**Proteome of human HaCaT keratinocytes after HBD2, S. aureus V8 protease, IL-1β or TNF-α**

HaCaT, an immortalised human keratinocyte line, was kept in serum-free medium and exposed to human beta-defensin 2 (HBD2), the Staphylococcus aureus protease V8, HBD2 followed by V8, or the inflammatory cytokines IL-1β or TNF-α, alongside vehicle-treated cells. V8 (SspA) is a glutamyl endopeptidase that cleaves extracellular proteins and damages keratinocyte monolayers, and HBD2 is an antimicrobial host-defence peptide that protects against this damage. Washed cell pellets were analysed.

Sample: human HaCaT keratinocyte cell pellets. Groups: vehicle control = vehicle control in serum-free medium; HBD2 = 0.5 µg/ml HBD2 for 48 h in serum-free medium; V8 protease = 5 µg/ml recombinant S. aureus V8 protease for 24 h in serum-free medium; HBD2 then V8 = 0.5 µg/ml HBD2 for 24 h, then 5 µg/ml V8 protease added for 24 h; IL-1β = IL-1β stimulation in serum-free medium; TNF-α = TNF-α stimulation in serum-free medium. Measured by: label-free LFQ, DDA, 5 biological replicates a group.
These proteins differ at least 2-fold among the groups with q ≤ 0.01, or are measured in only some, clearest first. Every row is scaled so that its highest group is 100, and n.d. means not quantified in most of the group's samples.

- HPGD, 15-hydroxyprostaglandin dehydrogenase [NAD(+)] — vehicle control = 100, HBD2 = 90, V8 protease = 63, HBD2 then V8 = 69, IL-1β = 12, TNF-α = 2
- OAS2, 2'-5'-oligoadenylate synthase 2 — vehicle control = n.d., HBD2 = 3, V8 protease = n.d., HBD2 then V8 = 4, IL-1β = 22, TNF-α = 100
- ISG15, Ubiquitin-like protein ISG15 — vehicle control = 15, HBD2 = 14, V8 protease = 16, HBD2 then V8 = 19, IL-1β = 88, TNF-α = 100
- IFIT3, Interferon-induced protein with tetratricopeptide repeats 3 — vehicle control = 14, HBD2 = 13, V8 protease = 15, HBD2 then V8 = 12, IL-1β = 77, TNF-α = 100
- DDR1, Epithelial discoidin domain-containing receptor 1 — vehicle control = 73, HBD2 = 80, V8 protease = 18, HBD2 then V8 = 17, IL-1β = 100, TNF-α = 88
- OAS1, 2'-5'-oligoadenylate synthase 1 — vehicle control = 12, HBD2 = 16, V8 protease = 16, HBD2 then V8 = 20, IL-1β = 60, TNF-α = 100
- IFIT1, Antiviral innate immune response effector IFIT1 — vehicle control = 17, HBD2 = 17, V8 protease = 13, HBD2 then V8 = 15, IL-1β = 100, TNF-α = 99
- STAT1, Signal transducer and activator of transcription 1-alpha/beta — vehicle control = 24, HBD2 = 25, V8 protease = 22, HBD2 then V8 = 22, IL-1β = 73, TNF-α = 100
- RIGI, Antiviral innate immune response receptor RIG-I — vehicle control = 18, HBD2 = 28, V8 protease = 17, HBD2 then V8 = 23, IL-1β = 77, TNF-α = 100
- OAS3, 2'-5'-oligoadenylate synthase 3 — vehicle control = 24, HBD2 = 25, V8 protease = 24, HBD2 then V8 = 23, IL-1β = 79, TNF-α = 100
- TYMP, Thymidine phosphorylase — vehicle control = 21, HBD2 = 21, V8 protease = 25, HBD2 then V8 = 27, IL-1β = 83, TNF-α = 100
- COL7A1, Collagen alpha-1(VII) chain — vehicle control = 18, HBD2 = 30, V8 protease = 21, HBD2 then V8 = 11, IL-1β = 100, TNF-α = 75
- SDC1, Syndecan-1 — vehicle control = 100, HBD2 = 84, V8 protease = 24, HBD2 then V8 = 25, IL-1β = 74, TNF-α = 73
- DDX60, Probable ATP-dependent RNA helicase DDX60 — vehicle control = 25, HBD2 = 26, V8 protease = 21, HBD2 then V8 = 17, IL-1β = 85, TNF-α = 100
- CTSV, Cathepsin L2 — vehicle control = 7, HBD2 = 14, V8 protease = 22, HBD2 then V8 = 21, IL-1β = 59, TNF-α = 100
- FABP4, Fatty acid-binding protein, adipocyte — vehicle control = 9, HBD2 = 16, V8 protease = n.d., HBD2 then V8 = n.d., IL-1β = 100, TNF-α = 27
- PI3, Elafin — vehicle control = 33, HBD2 = 23, V8 protease = 21, HBD2 then V8 = 28, IL-1β = 100, TNF-α = 24
- S100A8, Protein S100-A8 — vehicle control = 21, HBD2 = 20, V8 protease = 13, HBD2 then V8 = 13, IL-1β = 100, TNF-α = 19
- KRT16, Keratin, type I cytoskeletal 16 — vehicle control = 13, HBD2 = 16, V8 protease = 17, HBD2 then V8 = 14, IL-1β = 53, TNF-α = 100
- NFKB2, Nuclear factor NF-kappa-B p100 subunit — vehicle control = 19, HBD2 = 28, V8 protease = 26, HBD2 then V8 = 27, IL-1β = 77, TNF-α = 100
- ALDH2, Aldehyde dehydrogenase, mitochondrial — vehicle control = 31, HBD2 = 33, V8 protease = 22, HBD2 then V8 = 25, IL-1β = 44, TNF-α = 100
- RNF213, E3 ubiquitin-protein ligase RNF213 — vehicle control = 14, HBD2 = n.d., V8 protease = 14, HBD2 then V8 = 21, IL-1β = 77, TNF-α = 100
- STARD5, StAR-related lipid transfer protein 5 — vehicle control = 35, HBD2 = 36, V8 protease = 32, HBD2 then V8 = 29, IL-1β = 93, TNF-α = 100
- KRT77, Keratin, type II cytoskeletal 1b — vehicle control = 100, HBD2 = 93, V8 protease = 81, HBD2 then V8 = 87, IL-1β = 53, TNF-α = 24
- HLA-C, HLA class I histocompatibility antigen, C alpha chain — vehicle control = 25, HBD2 = 18, V8 protease = 24, HBD2 then V8 = 24, IL-1β = 41, TNF-α = 100
- HELZ2, 3'-5' exoribonuclease HELZ2 — vehicle control = 26, HBD2 = 32, V8 protease = 42, HBD2 then V8 = 42, IL-1β = 67, TNF-α = 100
- IFIT2, Interferon-induced protein with tetratricopeptide repeats 2 — vehicle control = 19, HBD2 = 37, V8 protease = 28, HBD2 then V8 = 25, IL-1β = 51, TNF-α = 100
- TAPBP, Tapasin — vehicle control = 36, HBD2 = 44, V8 protease = 39, HBD2 then V8 = 43, IL-1β = 89, TNF-α = 100
- SERPINB3, Serpin B3 — vehicle control = 20, HBD2 = 27, V8 protease = 22, HBD2 then V8 = 18, IL-1β = 100, TNF-α = 36
- PARP9, Protein mono-ADP-ribosyltransferase PARP9 — vehicle control = 37, HBD2 = 44, V8 protease = 36, HBD2 then V8 = 34, IL-1β = 100, TNF-α = 93
- LGALS3BP, Galectin-3-binding protein — vehicle control = 47, HBD2 = 40, V8 protease = 26, HBD2 then V8 = 32, IL-1β = 87, TNF-α = 100
- SP100, Nuclear autoantigen Sp-100 — vehicle control = 46, HBD2 = 47, V8 protease = 41, HBD2 then V8 = 42, IL-1β = 93, TNF-α = 100
- SAMHD1, Deoxynucleoside triphosphate triphosphohydrolase SAMHD1 — vehicle control = 36, HBD2 = 37, V8 protease = 38, HBD2 then V8 = 40, IL-1β = 82, TNF-α = 100
- HLA-A, HLA class I histocompatibility antigen, A alpha chain — vehicle control = 38, HBD2 = 45, V8 protease = 44, HBD2 then V8 = 35, IL-1β = 75, TNF-α = 100
- MAP2, Microtubule-associated protein 2 — vehicle control = 40, HBD2 = 33, V8 protease = 60, HBD2 then V8 = 57, IL-1β = 80, TNF-α = 100
- SOD2, Superoxide dismutase [Mn], mitochondrial — vehicle control = 26, HBD2 = 50, V8 protease = 42, HBD2 then V8 = 37, IL-1β = 100, TNF-α = 97
- SYF2, Pre-mRNA-splicing factor SYF2 — vehicle control = 26, HBD2 = 33, V8 protease = 33, HBD2 then V8 = 38, IL-1β = 77, TNF-α = 100
- EIF2AK2, Interferon-induced, double-stranded RNA-activated protein kinase — vehicle control = 54, HBD2 = 39, V8 protease = 46, HBD2 then V8 = 42, IL-1β = 85, TNF-α = 100
- B2M, Beta-2-microglobulin — vehicle control = 28, HBD2 = 39, V8 protease = 38, HBD2 then V8 = 33, IL-1β = 100, TNF-α = 69
- IFI35, Interferon-induced 35 kDa protein — vehicle control = 43, HBD2 = 41, V8 protease = 35, HBD2 then V8 = 42, IL-1β = 100, TNF-α = 74
- AKR1B10, Aldo-keto reductase family 1 member B10 — vehicle control = 46, HBD2 = 36, V8 protease = 30, HBD2 then V8 = 33, IL-1β = 100, TNF-α = 74
- UBE2L6, Ubiquitin/ISG15-conjugating enzyme E2 L6 — vehicle control = 30, HBD2 = 26, V8 protease = 30, HBD2 then V8 = 32, IL-1β = 97, TNF-α = 100
- P4HA2, Prolyl 4-hydroxylase subunit alpha-2 — vehicle control = 39, HBD2 = 49, V8 protease = 43, HBD2 then V8 = 37, IL-1β = 83, TNF-α = 100
- DTX3L, E3 ubiquitin-protein ligase DTX3L — vehicle control = 40, HBD2 = 43, V8 protease = 39, HBD2 then V8 = 47, IL-1β = 100, TNF-α = 96
- SERPINB8, Serpin B8 — vehicle control = 44, HBD2 = 61, V8 protease = 60, HBD2 then V8 = 48, IL-1β = 100, TNF-α = 92
- AKR1C1, Aldo-keto reductase family 1 member C1 — vehicle control = 33, HBD2 = 36, V8 protease = 39, HBD2 then V8 = 37, IL-1β = 100, TNF-α = 45
- TAP1, Antigen peptide transporter 1 — vehicle control = 46, HBD2 = 48, V8 protease = 44, HBD2 then V8 = 40, IL-1β = 96, TNF-α = 100
- TMED7, Transmembrane emp24 domain-containing protein 7 — vehicle control = 31, HBD2 = 68, V8 protease = 69, HBD2 then V8 = 97, IL-1β = 77, TNF-α = 100
- TAP2, Antigen peptide transporter 2 — vehicle control = 46, HBD2 = 46, V8 protease = 48, HBD2 then V8 = 43, IL-1β = 100, TNF-α = 77
- TRIM22, E3 ubiquitin-protein ligase TRIM22 — vehicle control = 32, HBD2 = 38, V8 protease = 41, HBD2 then V8 = n.d., IL-1β = 95, TNF-α = 100
- CSTA, Cystatin-A — vehicle control = 53, HBD2 = 54, V8 protease = 50, HBD2 then V8 = 42, IL-1β = 100, TNF-α = 82
- KRT6B, Keratin, type II cytoskeletal 6B — vehicle control = n.d., HBD2 = 38, V8 protease = 44, HBD2 then V8 = 36, IL-1β = 100, TNF-α = 73
- RNF114, E3 ubiquitin-protein ligase RNF114 — vehicle control = 56, HBD2 = 52, V8 protease = 38, HBD2 then V8 = 60, IL-1β = 68, TNF-α = 100
- LAMB3, Laminin subunit beta-3 — vehicle control = 44, HBD2 = 54, V8 protease = 49, HBD2 then V8 = 47, IL-1β = 80, TNF-α = 100
- AGRN, Agrin — vehicle control = 64, HBD2 = 62, V8 protease = 52, HBD2 then V8 = 47, IL-1β = 73, TNF-α = 100
- HMGCS1, Hydroxymethylglutaryl-CoA synthase, cytoplasmic — vehicle control = 63, HBD2 = 58, V8 protease = 47, HBD2 then V8 = 39, IL-1β = 83, TNF-α = 100
- TRIM21, E3 ubiquitin-protein ligase TRIM21 — vehicle control = 41, HBD2 = 40, V8 protease = 41, HBD2 then V8 = 37, IL-1β = 72, TNF-α = 100
- GRB7, Growth factor receptor-bound protein 7 — vehicle control = 55, HBD2 = 68, V8 protease = 91, HBD2 then V8 = 100, IL-1β = 40, TNF-α = 48
- ALPP, Alkaline phosphatase, placental type — vehicle control = 91, HBD2 = 100, V8 protease = 86, HBD2 then V8 = 78, IL-1β = 46, TNF-α = 66
- PPFIBP2, Liprin-beta-2 — vehicle control = 95, HBD2 = 100, V8 protease = 85, HBD2 then V8 = 90, IL-1β = 70, TNF-α = 48
- SLC7A1, High affinity cationic amino acid transporter 1 — vehicle control = 87, HBD2 = 68, V8 protease = 44, HBD2 then V8 = 53, IL-1β = 100, TNF-α = 88
- NMI, N-myc-interactor — vehicle control = 54, HBD2 = 43, V8 protease = 44, HBD2 then V8 = 46, IL-1β = 100, TNF-α = 97
- CD47, Leukocyte surface antigen CD47 — vehicle control = 64, HBD2 = 58, V8 protease = 47, HBD2 then V8 = 50, IL-1β = 100, TNF-α = 67
- XAF1, XIAP-associated factor 1 — vehicle control = n.d., HBD2 = n.d., V8 protease = n.d., HBD2 then V8 = n.d., IL-1β = 50, TNF-α = 100
- IRF2BP2, Interferon regulatory factor 2-binding protein 2 — vehicle control = 74, HBD2 = 72, V8 protease = 100, HBD2 then V8 = 84, IL-1β = 72, TNF-α = 48
- IL1RN, Interleukin-1 receptor antagonist protein — vehicle control = 59, HBD2 = 61, V8 protease = 72, HBD2 then V8 = 66, IL-1β = 100, TNF-α = 50
- ERAP1, Endoplasmic reticulum aminopeptidase 1 — vehicle control = 55, HBD2 = 61, V8 protease = 49, HBD2 then V8 = 61, IL-1β = 92, TNF-α = 100

Interferon-stimulated proteins such as ISG15, IFIT3, the OAS enzymes and STAT1 reach their highest levels with TNF-α and are also raised by IL-1β; IFIT1 is about equally high with either cytokine. IL-1β gives the highest levels of S100A8, elafin (PI3) and serpin B3, and 15-hydroxyprostaglandin dehydrogenase is lowest after either cytokine. The cell-surface proteins DDR1 and syndecan-1 are markedly lower in both V8-exposed groups, in keeping with protease action at the cell surface. The cytokine doses and exposure times are not stated in the study description, and the five replicates per group are separate cultures of the one cell line, not different individuals.